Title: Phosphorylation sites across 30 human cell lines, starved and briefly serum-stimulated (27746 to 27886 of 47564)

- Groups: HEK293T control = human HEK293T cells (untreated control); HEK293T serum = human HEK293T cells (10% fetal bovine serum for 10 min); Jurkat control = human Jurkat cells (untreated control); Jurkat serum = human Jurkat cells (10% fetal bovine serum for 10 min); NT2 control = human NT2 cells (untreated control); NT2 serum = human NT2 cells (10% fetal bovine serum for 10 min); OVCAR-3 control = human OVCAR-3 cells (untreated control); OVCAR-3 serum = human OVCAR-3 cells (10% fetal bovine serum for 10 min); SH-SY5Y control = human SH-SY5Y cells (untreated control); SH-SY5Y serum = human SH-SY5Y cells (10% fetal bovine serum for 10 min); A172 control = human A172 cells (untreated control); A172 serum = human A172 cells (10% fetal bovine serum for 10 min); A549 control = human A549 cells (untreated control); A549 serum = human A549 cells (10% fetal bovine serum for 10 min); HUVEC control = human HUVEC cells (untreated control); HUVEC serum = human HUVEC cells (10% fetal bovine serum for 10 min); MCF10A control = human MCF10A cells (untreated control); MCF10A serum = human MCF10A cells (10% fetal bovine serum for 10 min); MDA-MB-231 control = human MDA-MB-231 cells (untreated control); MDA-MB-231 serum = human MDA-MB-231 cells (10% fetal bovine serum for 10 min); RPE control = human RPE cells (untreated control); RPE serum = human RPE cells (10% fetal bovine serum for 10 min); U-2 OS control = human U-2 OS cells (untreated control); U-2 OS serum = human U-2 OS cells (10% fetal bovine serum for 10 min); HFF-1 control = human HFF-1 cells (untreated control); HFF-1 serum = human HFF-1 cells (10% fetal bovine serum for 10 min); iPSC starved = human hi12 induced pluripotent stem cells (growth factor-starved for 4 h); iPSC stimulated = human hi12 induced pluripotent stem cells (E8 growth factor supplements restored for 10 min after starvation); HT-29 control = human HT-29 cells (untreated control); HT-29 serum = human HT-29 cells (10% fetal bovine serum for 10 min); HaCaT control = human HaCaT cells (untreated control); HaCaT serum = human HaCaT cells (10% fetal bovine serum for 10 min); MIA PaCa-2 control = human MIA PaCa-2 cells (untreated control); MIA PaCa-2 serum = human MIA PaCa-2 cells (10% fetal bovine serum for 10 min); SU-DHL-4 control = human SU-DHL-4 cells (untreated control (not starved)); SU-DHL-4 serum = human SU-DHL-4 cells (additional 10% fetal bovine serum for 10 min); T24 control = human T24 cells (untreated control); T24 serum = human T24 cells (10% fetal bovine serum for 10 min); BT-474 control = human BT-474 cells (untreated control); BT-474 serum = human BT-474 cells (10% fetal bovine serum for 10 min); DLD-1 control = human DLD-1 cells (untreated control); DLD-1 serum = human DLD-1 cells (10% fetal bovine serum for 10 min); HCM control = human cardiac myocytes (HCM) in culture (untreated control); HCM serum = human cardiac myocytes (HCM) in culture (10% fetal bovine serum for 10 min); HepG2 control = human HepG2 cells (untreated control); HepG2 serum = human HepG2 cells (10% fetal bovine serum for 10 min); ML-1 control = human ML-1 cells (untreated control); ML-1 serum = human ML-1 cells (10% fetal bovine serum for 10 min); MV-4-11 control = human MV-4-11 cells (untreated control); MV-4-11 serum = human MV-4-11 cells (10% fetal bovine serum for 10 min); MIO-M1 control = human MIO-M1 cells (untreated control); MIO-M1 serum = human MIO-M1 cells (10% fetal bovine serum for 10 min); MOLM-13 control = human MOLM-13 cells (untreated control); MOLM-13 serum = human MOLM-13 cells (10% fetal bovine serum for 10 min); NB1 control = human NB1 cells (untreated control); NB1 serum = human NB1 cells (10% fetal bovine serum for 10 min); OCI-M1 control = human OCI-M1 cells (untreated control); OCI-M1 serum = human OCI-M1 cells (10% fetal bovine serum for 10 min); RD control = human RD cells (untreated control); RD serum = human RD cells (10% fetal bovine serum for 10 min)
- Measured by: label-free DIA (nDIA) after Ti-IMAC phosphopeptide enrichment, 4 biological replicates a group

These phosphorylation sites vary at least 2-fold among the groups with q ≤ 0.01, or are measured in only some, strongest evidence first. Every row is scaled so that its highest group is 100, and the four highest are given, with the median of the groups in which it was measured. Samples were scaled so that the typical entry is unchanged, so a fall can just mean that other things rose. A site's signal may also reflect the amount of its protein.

gene_name,residue,accession,description,levels
YLPM1,S829,P49750,YLP motif-containing protein 1,"HUVEC control (100), HUVEC serum (89), SU-DHL-4 control (84), RPE control (83), median of 60 (39)"
SETX,S1303,Q7Z333,Probable helicase senataxin,"BT-474 control (100), HCM control (74), HT-29 control (57), ML-1 control (43), median of 12 (22)"
SAMD1,T107,Q6SPF0,Sterile alpha motif domain-containing protein 1,"OCI-M1 serum (100), OCI-M1 control (99), SU-DHL-4 control (96), SU-DHL-4 serum (86), median of 60 (32)"
SMAD4,S138,Q13485,Mothers against decapentaplegic homolog 4,"SU-DHL-4 control (100), MOLM-13 serum (74), SU-DHL-4 serum (73), HepG2 serum (70), median of 42 (29)"
TXLNA,S72,P40222,Alpha-taxilin,"OCI-M1 control (100), T24 serum (44), Jurkat serum (41), OVCAR-3 control (40), median of 14 (18)"
MAP1A,Y773,P78559,Microtubule-associated protein 1A,"A172 control (100), RD serum (94), NB1 control (77), MIO-M1 control (74), median of 16 (18)"
CBX4,S434,O00257,E3 SUMO-protein ligase CBX4,"T24 serum (100), DLD-1 serum (87), ML-1 serum (79), HepG2 serum (75), median of 30 (36)"
ARHGEF17,S1961,Q96PE2,Rho guanine nucleotide exchange factor 17,"HFF-1 serum (100), MDA-MB-231 control (67), MIO-M1 serum (65), A172 serum (59), median of 14 (27)"
EP400,S722,Q96L91,E1A-binding protein p400,"SH-SY5Y serum (100), SU-DHL-4 control (94), HEK293T control (83), HEK293T serum (81), median of 16 (48)"
ZNF638,S128,Q14966,Zinc finger protein 638,"NB1 serum (100), iPSC starved (96), Jurkat control (92), U-2 OS control (90), median of 60 (56)"
ZNF592,S691,Q92610,Zinc finger protein 592,"A549 control (100), A549 serum (91), DLD-1 control (89), DLD-1 serum (89), median of 60 (51)"
DCX,S32,O43602,Neuronal migration protein doublecortin,"SH-SY5Y control (100), SH-SY5Y serum (60), NB1 serum (7), NT2 serum (2), median of 6 (2)"
SCAF1,S867,Q9H7N4,"Splicing factor, arginine/serine-rich 19","HEK293T serum (100), SH-SY5Y control (57), SH-SY5Y serum (52), HEK293T control (47), median of 12 (25)"
MAVS,S275,Q7Z434,Mitochondrial antiviral-signaling protein,"HepG2 control (100), MDA-MB-231 control (57), T24 serum (56), HepG2 serum (53), median of 20 (32)"
SCYL2,T708,Q6P3W7,SCY1-like protein 2,"T24 control (100), BT-474 serum (98), BT-474 control (91), RD serum (63), median of 54 (24)"
PIKFYVE,S307,Q9Y2I7,1-phosphatidylinositol 3-phosphate 5-kinase,"RPE serum (100), HFF-1 control (92), HFF-1 serum (91), MDA-MB-231 serum (88), median of 60 (47)"
ANXA6,S13,P08133,Annexin A6,"SU-DHL-4 serum (100), SU-DHL-4 control (85), MV-4-11 serum (54), MV-4-11 control (32), median of 14 (12)"
SCG2,S285,P13521,Secretogranin-2,"NB1 control (100), NB1 serum (92), ML-1 control (33), ML-1 serum (30), median of 8 (12)"
SH3BP1,S598,Q9Y3L3,SH3 domain-binding protein 1,"HaCaT serum (100), U-2 OS control (23), HEK293T control (11), SH-SY5Y serum (7), median of 18 (3)"
HDAC7,S507,Q8WUI4,Histone deacetylase 7,"OVCAR-3 serum (100), U-2 OS serum (86), T24 serum (55), ML-1 serum (50), median of 14 (22)"
RSF1,S604,Q96T23,Remodeling and spacing factor 1,"OVCAR-3 control (100), OVCAR-3 serum (85), HT-29 control (75), HT-29 serum (73), median of 60 (46)"
ARF6,S38,P62330,ADP-ribosylation factor 6,"HaCaT control (100), HCM control (74), HaCaT serum (73), RPE control (64), median of 12 (34)"
FGD6,S1210,Q6ZV73,"FYVE, RhoGEF and PH domain-containing protein 6","DLD-1 control (100), DLD-1 serum (64), iPSC stimulated (8), MDA-MB-231 serum (3), median of 12 (2)"
AHNAK,S1674,Q09666,Neuroblast differentiation-associated protein AHNAK,"HCM control (100), HaCaT serum (72), T24 control (71), MIO-M1 serum (58), median of 14 (18)"
G3BP1,S339,Q13283,Ras GTPase-activating protein-binding protein 1,"SU-DHL-4 control (100), SU-DHL-4 serum (87), MOLM-13 serum (81), MOLM-13 control (68), median of 20 (38)"
GSE1,Y181,Q14687,Genetic suppressor element 1,"SU-DHL-4 serum (100), A549 serum (72), NT2 serum (71), Jurkat serum (51), median of 12 (41)"
SLC35C2,S335,Q9NQQ7,Solute carrier family 35 member C2,"MV-4-11 serum (100), MV-4-11 control (93), MOLM-13 control (78), HUVEC control (77), median of 60 (42)"
PTPN2,S347,P17706,Tyrosine-protein phosphatase non-receptor type 2,"Jurkat control (100), Jurkat serum (81), OVCAR-3 serum (36), U-2 OS serum (24), median of 10 (23)"
GSR,S515,P00390,"Glutathione reductase, mitochondrial","BT-474 serum (100), HepG2 serum (77), BT-474 control (77), HepG2 control (67), median of 14 (12)"
RB1CC1,S1051,Q8TDY2,RB1-inducible coiled-coil protein 1,"HUVEC serum (100), ML-1 serum (86), ML-1 control (85), HUVEC control (69), median of 18 (17)"
RNF214,S47,Q8ND24,RING finger protein 214,"SH-SY5Y control (100), HFF-1 control (91), HT-29 control (89), HUVEC control (89), median of 60 (45)"
TRIM46,S75,Q7Z4K8,Tripartite motif-containing protein 46,"NB1 control (100), NB1 serum (57), SH-SY5Y control (41), SH-SY5Y serum (34), median of 6 (34)"
BMP2K,S1111,Q9NSY1,BMP-2-inducible protein kinase,"HFF-1 serum (100), HCM serum (67), HFF-1 control (41), MDA-MB-231 serum (32), median of 22 (18)"
MAP7D1,T489,Q3KQU3,MAP7 domain-containing protein 1,"RPE control (100), MIO-M1 control (61), ML-1 control (56), RPE serum (53), median of 28 (12)"
KLHL17,S14,Q6TDP4,Kelch-like protein 17,"MCF10A control (100), MCF10A serum (55), HEK293T serum (43), A549 control (42), median of 12 (15)"
IRF2BP1,S436,Q8IU81,Interferon regulatory factor 2-binding protein 1,"RPE control (100), SH-SY5Y control (90), SH-SY5Y serum (85), HT-29 control (82), median of 60 (49)"
CALCOCO2,S355,Q13137,Calcium-binding and coiled-coil domain-containing protein 2,"MCF10A serum (100), MDA-MB-231 serum (68), MDA-MB-231 control (39), MOLM-13 serum (31), median of 12 (20)"
PKN3,T508,Q6P5Z2,Serine/threonine-protein kinase N3,"SH-SY5Y control (100), NT2 serum (42), A172 serum (29), iPSC stimulated (27), median of 14 (21)"
SUPT16H,S360,Q9Y5B9,FACT complex subunit SPT16,"HEK293T control (100), SH-SY5Y control (83), HEK293T serum (60), Jurkat control (53), median of 20 (20)"
DAP3,S311,P51398,Small ribosomal subunit protein mS29,"HepG2 serum (100), HepG2 control (82), BT-474 serum (49), BT-474 control (46), median of 22 (22)"
RIC1,S1151,Q4ADV7,Guanine nucleotide exchange factor subunit RIC1,"Jurkat serum (100), SU-DHL-4 control (43), SU-DHL-4 serum (34), OCI-M1 control (23), median of 18 (11)"
E2F4,T14,Q16254,Transcription factor E2F4,"iPSC starved (100), DLD-1 control (99), iPSC stimulated (86), DLD-1 serum (85), median of 40 (49)"
SALL3,S832,Q9BXA9,Sal-like protein 3,"NT2 serum (100), NT2 control (93), iPSC stimulated (47), iPSC starved (40), median of 6 (40)"
GRB7,T50,Q14451,Growth factor receptor-bound protein 7,"BT-474 control (100), BT-474 serum (80), HaCaT serum (10), HaCaT control (4), median of 6 (4)"
KHSRP,S129,Q92945,Far upstream element-binding protein 2,"RD serum (100), RD control (99), MV-4-11 control (96), HEK293T control (81), median of 44 (22)"
CAMK1,Y184,Q14012,Calcium/calmodulin-dependent protein kinase type 1,"MDA-MB-231 control (100), MDA-MB-231 serum (38), HepG2 control (28), HepG2 serum (27), median of 10 (24)"
SUPT6H,T1523,Q7KZ85,Transcription elongation factor SPT6,"HepG2 control (100), HepG2 serum (95), NT2 control (93), BT-474 serum (83), median of 60 (51)"
H2BC13,Y41,Q99880,Histone H2B type 1-L,"MV-4-11 serum (100), MV-4-11 control (95), NB1 control (88), NB1 serum (69), median of 22 (28)"
YIPF6,S27,Q96EC8,Protein YIPF6,"MCF10A serum (100), A549 control (54), RPE control (52), RPE serum (38), median of 20 (19)"
PHLDB2,S330,Q86SQ0,Pleckstrin homology-like domain family B member 2,"RD control (100), RD serum (98), MDA-MB-231 control (96), A172 control (84), median of 24 (27)"
MPRIP,S663,Q6WCQ1,Myosin phosphatase Rho-interacting protein,"MDA-MB-231 serum (100), MDA-MB-231 control (84), RPE serum (76), MCF10A serum (72), median of 22 (38)"
RBMX2,S121,Q9Y388,"RNA-binding motif protein, X-linked 2","SU-DHL-4 serum (100), SU-DHL-4 control (93), MIA PaCa-2 serum (46), MIA PaCa-2 control (45), median of 12 (4)"
VCL,S260,P18206,Vinculin,"RPE serum (100), RPE control (56), HFF-1 control (38), HFF-1 serum (32), median of 20 (10)"
ZSCAN5A,S340,Q9BUG6,Zinc finger and SCAN domain-containing protein 5A,"MV-4-11 control (100), SH-SY5Y serum (90), MV-4-11 serum (90), SH-SY5Y control (74), median of 20 (35)"
FLII,Y737,Q13045,Protein flightless-1 homolog,"MV-4-11 control (100), MV-4-11 serum (97), BT-474 control (89), MOLM-13 control (76), median of 18 (30)"
EIF5B,S186,O60841,Eukaryotic translation initiation factor 5B,"MOLM-13 serum (100), MOLM-13 control (75), SU-DHL-4 serum (36), SU-DHL-4 control (20), median of 14 (11)"
CENPF,S1750,P49454,Centromere protein F,"U-2 OS serum (100), U-2 OS control (85), NT2 serum (69), T24 serum (49), median of 14 (34)"
SPTB,S2114,P11277,"Spectrin beta chain, erythrocytic","OCI-M1 serum (100), OCI-M1 control (95), DLD-1 serum (56), DLD-1 control (50), median of 10 (48)"
TNS1,S1239,Q9HBL0,Tensin-1,"HFF-1 control (100), HCM control (91), RPE control (78), HCM serum (51), median of 10 (41)"
SRSF6,S297,Q13247,Serine/arginine-rich splicing factor 6,"NT2 control (100), HEK293T control (82), Jurkat control (37), Jurkat serum (37), median of 6 (37)"
TNKS1BP1,S1463,Q9C0C2,182 kDa tankyrase-1-binding protein,"HaCaT serum (100), BT-474 serum (95), HaCaT control (91), BT-474 control (84), median of 16 (42)"
RAD23B,T159,P54727,UV excision repair protein RAD23 homolog B,"OCI-M1 control (100), OCI-M1 serum (80), T24 serum (24), HFF-1 serum (24), median of 12 (6)"
KCNK10,S388,P57789,Potassium channel subfamily K member 10,"MV-4-11 control (100), MV-4-11 serum (91), NT2 control (7), NT2 serum (6), median of 6 (6)"
ATP2B1,S1126,P20020,Plasma membrane calcium-transporting ATPase 1,"RD control (100), MV-4-11 serum (78), RD serum (74), ML-1 serum (44), median of 10 (41)"
C5orf24,S137,Q7Z6I8,UPF0461 protein C5orf24,"T24 control (100), OCI-M1 serum (94), OCI-M1 control (86), DLD-1 control (69), median of 32 (17)"
KMT2C,S3521,Q8NEZ4,Histone-lysine N-methyltransferase 2C,"MIO-M1 serum (100), MCF10A serum (88), SU-DHL-4 serum (66), MOLM-13 serum (64), median of 36 (16)"
BIRC6,S620,Q9NR09,Dual E2 ubiquitin-conjugating enzyme/E3 ubiquitin-protein ligase BIRC6,"DLD-1 control (100), SU-DHL-4 serum (99), MIA PaCa-2 control (96), SU-DHL-4 control (72), median of 32 (34)"
MAP7D3,T258,Q8IWC1,MAP7 domain-containing protein 3,"MDA-MB-231 control (100), HCM control (82), MIO-M1 control (71), RD control (51), median of 26 (14)"
ARHGAP21,S1099,Q5T5U3,Rho GTPase-activating protein 21,"HaCaT control (100), HaCaT serum (49), T24 serum (31), HT-29 serum (28), median of 14 (13)"
EPPK1,S4852,P58107,Epiplakin,"iPSC starved (100), iPSC stimulated (44), T24 serum (24), HFF-1 serum (13), median of 10 (9)"
CIAO1,S161,O76071,Probable cytosolic iron-sulfur protein assembly protein CIAO1,"OCI-M1 control (100), OCI-M1 serum (84), SU-DHL-4 serum (35), MOLM-13 serum (34), median of 16 (12)"
CRTC2,S171,Q53ET0,CREB-regulated transcription coactivator 2,"A172 serum (100), HFF-1 control (98), NB1 control (92), A172 control (90), median of 58 (53)"
TMEM233,S2,B4DJY2,Transmembrane protein 233,"ML-1 control (100), ML-1 serum (75), RPE serum (27), RPE control (11), median of 8 (7)"
ARFGAP2,S400,Q8N6H7,ADP-ribosylation factor GTPase-activating protein 2,"MOLM-13 control (100), T24 control (92), MOLM-13 serum (53), HT-29 control (38), median of 12 (11)"
CROCC,S1660,Q5TZA2,Rootletin,"HEK293T control (100), NT2 control (94), SH-SY5Y control (89), T24 serum (83), median of 24 (43)"
FOXF1,S335,Q12946,Forkhead box protein F1,"HFF-1 control (100), HFF-1 serum (32), U-2 OS serum (18), HUVEC control (16), median of 16 (4)"
ZC3HC1,S395,Q86WB0,Zinc finger C3HC-type protein 1,"MIA PaCa-2 serum (100), NT2 control (81), MIA PaCa-2 control (80), HT-29 control (80), median of 60 (48)"
GTF3C5,S200,Q9Y5Q8,General transcription factor 3C polypeptide 5,"DLD-1 serum (100), U-2 OS serum (95), MIA PaCa-2 serum (89), OVCAR-3 serum (68), median of 44 (20)"
GOLGA4,Y2156,Q13439,Golgin subfamily A member 4,"BT-474 control (100), BT-474 serum (95), NB1 control (49), NB1 serum (45), median of 10 (9)"
SHROOM3,S1486,Q8TF72,Protein Shroom3,"DLD-1 control (100), RD serum (67), BT-474 serum (64), RD control (64), median of 22 (24)"
MPDZ,S1818,O75970,Multiple PDZ domain protein,"HCM control (100), HCM serum (61), HFF-1 control (57), A172 control (52), median of 6 (52)"
RSL1D1,T21,O76021,Ribosomal L1 domain-containing protein 1,"iPSC starved (100), iPSC stimulated (88), RD control (57), HT-29 serum (28), median of 6 (28)"
POF1B,S76,Q8WVV4,Protein POF1B,"HT-29 serum (100), HT-29 control (81), HaCaT serum (59), HaCaT control (58), median of 8 (56)"
SZT2,T2954,Q5T011,KICSTOR complex protein SZT2,"NB1 control (100), A549 control (37), ML-1 control (31), RD control (31), median of 20 (9)"
SPEN,S1918,Q96T58,Msx2-interacting protein,"HEK293T serum (100), HEK293T control (86), SU-DHL-4 control (66), MV-4-11 serum (63), median of 60 (39)"
DPM1,S9,O60762,Dolichol-phosphate mannosyltransferase subunit 1,"HFF-1 control (100), MCF10A control (89), A172 serum (77), HFF-1 serum (77), median of 60 (49)"
ZNF281,S620,Q9Y2X9,Zinc finger protein 281,"iPSC starved (100), iPSC stimulated (87), NT2 serum (67), NT2 control (62), median of 10 (36)"
UBA6,S301,A0AVT1,Ubiquitin-like modifier-activating enzyme 6,"MOLM-13 serum (100), MOLM-13 control (87), OCI-M1 serum (46), OCI-M1 control (45), median of 8 (15)"
POM121,S348,Q96HA1,Nuclear envelope pore membrane protein POM 121,"HEK293T control (100), HEK293T serum (70), Jurkat serum (68), Jurkat control (60), median of 20 (22)"
ACIN1,S714,Q9UKV3,Apoptotic chromatin condensation inducer in the nucleus,"Jurkat control (100), OVCAR-3 control (76), T24 serum (57), HaCaT serum (49), median of 20 (22)"
STAG2,T1112,Q8N3U4,Cohesin subunit SA-2,"NB1 serum (100), MIO-M1 serum (86), MV-4-11 serum (77), MV-4-11 control (73), median of 60 (33)"
SRSF12,S219,Q8WXF0,Serine/arginine-rich splicing factor 12,"SH-SY5Y control (100), HEK293T control (53), SH-SY5Y serum (50), NB1 serum (17), median of 10 (12)"
VPS35,S7,Q96QK1,Vacuolar protein sorting-associated protein 35,"MIA PaCa-2 serum (100), MIA PaCa-2 control (81), Jurkat control (41), T24 serum (33), median of 16 (11)"
ARFGAP3,S457,Q9NP61,ADP-ribosylation factor GTPase-activating protein 3,"HUVEC control (100), RPE control (77), HepG2 control (74), HepG2 serum (55), median of 16 (29)"
ZC3H4,S1114,Q9UPT8,Zinc finger CCCH domain-containing protein 4,"MV-4-11 serum (100), MV-4-11 control (91), HepG2 control (87), HepG2 serum (84), median of 60 (45)"
TFPT,T207,P0C1Z6,TCF3 fusion partner,"DLD-1 serum (100), MV-4-11 serum (95), SU-DHL-4 control (89), DLD-1 control (87), median of 60 (57)"
EPB41L2,T686,O43491,Band 4.1-like protein 2,"U-2 OS control (100), HFF-1 control (74), RD control (63), RD serum (54), median of 14 (32)"
PHACTR1,S467,Q9C0D0,Phosphatase and actin regulator 1,"HFF-1 serum (100), NT2 serum (55), SH-SY5Y serum (40), MIO-M1 serum (32), median of 16 (18)"
ZNF318,S2150,Q5VUA4,Zinc finger protein 318,"HepG2 serum (100), MCF10A serum (68), SU-DHL-4 serum (67), HepG2 control (36), median of 18 (21)"
HIRIP3,S500,Q9BW71,HIRA-interacting protein 3,"BT-474 control (100), SH-SY5Y serum (70), OVCAR-3 control (63), U-2 OS serum (59), median of 30 (22)"
AHNAK,S3483,Q09666,Neuroblast differentiation-associated protein AHNAK,"HFF-1 serum (100), HFF-1 control (49), HaCaT serum (15), MIO-M1 serum (13), median of 6 (13)"
GPBP1L1,S21,Q9HC44,Vasculin-like protein 1,"T24 serum (100), OVCAR-3 serum (73), Jurkat control (45), MIA PaCa-2 control (44), median of 18 (19)"
ZBTB21,S225,Q9ULJ3,Zinc finger and BTB domain-containing protein 21,"HaCaT serum (100), BT-474 control (58), MIA PaCa-2 control (52), RPE serum (51), median of 22 (27)"
RCSD1,S351,Q6JBY9,CapZ-interacting protein,"SU-DHL-4 control (100), SU-DHL-4 serum (90), MOLM-13 control (38), MOLM-13 serum (36), median of 10 (15)"
NUP88,S49,Q99567,Nuclear pore complex protein Nup88,"SH-SY5Y serum (100), HT-29 control (100), T24 control (54), SH-SY5Y control (46), median of 34 (14)"
MED1,T1051,Q15648,Mediator of RNA polymerase II transcription subunit 1,"BT-474 control (100), MV-4-11 serum (84), MV-4-11 control (80), HepG2 control (80), median of 60 (44)"
PLD1,S511,Q13393,Phospholipase D1,"U-2 OS control (100), MOLM-13 control (21), U-2 OS serum (9), HaCaT serum (4), median of 6 (4)"
OSBPL8,S807,Q9BZF1,Oxysterol-binding protein-related protein 8,"Jurkat serum (100), SU-DHL-4 serum (98), MV-4-11 control (62), MOLM-13 serum (54), median of 16 (31)"
PIAS1,S483,O75925,E3 SUMO-protein ligase PIAS1,"MV-4-11 serum (100), MV-4-11 control (85), MOLM-13 control (82), NT2 control (75), median of 36 (24)"
POLL,S177,Q9UGP5,DNA polymerase lambda,"HT-29 serum (100), DLD-1 control (80), HEK293T control (73), RPE control (63), median of 58 (21)"
SF3B1,T267,O75533,Splicing factor 3B subunit 1,"SU-DHL-4 control (100), MOLM-13 control (97), MOLM-13 serum (96), HepG2 serum (92), median of 60 (56)"
RPL5,S185,P46777,Large ribosomal subunit protein uL18,"NT2 control (100), RD control (83), DLD-1 serum (80), DLD-1 control (58), median of 22 (29)"
GRB7,T49,Q14451,Growth factor receptor-bound protein 7,"BT-474 control (100), BT-474 serum (77), HT-29 serum (6), HT-29 control (5), median of 6 (5)"
ZNF326,S91,Q5BKZ1,DBIRD complex subunit ZNF326,"T24 serum (100), HaCaT serum (99), MV-4-11 control (80), MV-4-11 serum (75), median of 14 (8)"
ANXA1,S170,P04083,Annexin A1,"MIA PaCa-2 serum (100), MIA PaCa-2 control (93), A549 control (51), HaCaT control (38), median of 14 (12)"
PHF12,T671,Q96QT6,PHD finger protein 12,"A549 control (100), HT-29 control (86), A549 serum (83), HT-29 serum (83), median of 60 (51)"
SLC12A2,S123,P55011,Solute carrier family 12 member 2,"HT-29 serum (100), HT-29 control (99), HaCaT control (20), OVCAR-3 control (13), median of 10 (11)"
ANAPC2,S697,Q9UJX6,Anaphase-promoting complex subunit 2,"MCF10A control (100), MCF10A serum (86), ML-1 control (66), ML-1 serum (27), median of 10 (12)"
FAM110A,T140,Q9BQ89,Protein FAM110A,"BT-474 serum (100), BT-474 control (65), T24 control (11), DLD-1 control (9), median of 10 (2)"
PKM,T328,P14618,Pyruvate kinase PKM,"ML-1 control (100), ML-1 serum (93), HCM control (52), DLD-1 control (47), median of 16 (28)"
MTOR,S1239,P42345,Serine/threonine-protein kinase mTOR,"RPE serum (100), ML-1 serum (81), RD serum (77), MCF10A serum (70), median of 22 (19)"
TERF1,S7,P54274,Telomeric repeat-binding factor 1,"SU-DHL-4 serum (100), SH-SY5Y control (78), HaCaT control (56), SU-DHL-4 control (46), median of 8 (38)"
NOS3,S114,P29474,Nitric oxide synthase 3,"HUVEC control (100), HUVEC serum (91), HepG2 control (5), HepG2 serum (4)"
TRIM29,S85,Q14134,Tripartite motif-containing protein 29,"HT-29 control (100), HaCaT control (71), HaCaT serum (45), HT-29 serum (21), median of 8 (16)"
ZNF462,S2496,Q96JM2,Zinc finger protein 462,"NT2 control (100), SH-SY5Y control (77), OVCAR-3 control (45), iPSC stimulated (41), median of 20 (11)"
SYNJ1,S1295,O43426,Synaptojanin-1,"HCM serum (100), A172 serum (32), A172 control (20), MIO-M1 serum (16), median of 10 (9)"
SLF2,S20,Q8IX21,SMC5-SMC6 complex localization factor protein 2,"HCM control (100), HCM serum (34), MV-4-11 control (30), OCI-M1 control (26), median of 10 (10)"
NUP50,S52,Q9UKX7,Nuclear pore complex protein Nup50,"DLD-1 control (100), DLD-1 serum (85), HEK293T serum (39), HepG2 control (34), median of 8 (33)"
TUBGCP2,S243,Q9BSJ2,Gamma-tubulin complex component 2,"HUVEC control (100), iPSC stimulated (94), HUVEC serum (81), OVCAR-3 serum (78), median of 14 (20)"
SYNJ1,T1075,O43426,Synaptojanin-1,"HFF-1 serum (100), HFF-1 control (89), A172 serum (86), A172 control (65), median of 20 (29)"
ANKRD12,S1401,Q6UB98,Ankyrin repeat domain-containing protein 12,"SU-DHL-4 control (100), SU-DHL-4 serum (85), HFF-1 control (55), RPE serum (55), median of 56 (26)"
TTBK2,T314,Q6IQ55,Tau-tubulin kinase 2,"NB1 control (100), NB1 serum (99), MV-4-11 serum (52), MV-4-11 control (45), median of 24 (23)"
N4BP3,S130,O15049,NEDD4-binding protein 3,"iPSC starved (100), iPSC stimulated (77), NT2 control (35), BT-474 serum (31), median of 14 (10)"
HIVEP3,S682,Q5T1R4,Transcription factor HIVEP3,"SU-DHL-4 control (100), SU-DHL-4 serum (78), ML-1 control (65), ML-1 serum (62), median of 24 (12)"
NET1,S153,Q7Z628,Neuroepithelial cell-transforming gene 1 protein,"BT-474 serum (100), BT-474 control (73), DLD-1 serum (65), OCI-M1 serum (44), median of 20 (19)"
RNASEH2C,S3,Q8TDP1,Ribonuclease H2 subunit C,"Jurkat control (100), SU-DHL-4 serum (52), SU-DHL-4 control (36), T24 control (24), median of 16 (12)"
KLC2,S604,Q9H0B6,Kinesin light chain 2,"DLD-1 control (100), DLD-1 serum (65), MDA-MB-231 serum (43), NT2 serum (25), median of 16 (12)"
SRRM1,S675,Q8IYB3,Serine/arginine repetitive matrix protein 1,"MIA PaCa-2 control (100), OVCAR-3 control (56), OVCAR-3 serum (38), MIA PaCa-2 serum (18), median of 6 (18)"
ZNF629,S28,Q9UEG4,Zinc finger protein 629,"MIA PaCa-2 control (100), T24 serum (70), MIA PaCa-2 serum (53), OVCAR-3 serum (38), median of 14 (19)"
PISD,S348,Q9UG56,"Phosphatidylserine decarboxylase proenzyme, mitochondrial","HepG2 serum (100), SU-DHL-4 control (84), OCI-M1 control (69), HepG2 control (68), median of 14 (39)"
CYB5B,S13,O43169,Cytochrome b5 type B,"MIA PaCa-2 serum (100), MIA PaCa-2 control (66), HT-29 serum (43), HT-29 control (34), median of 14 (17)"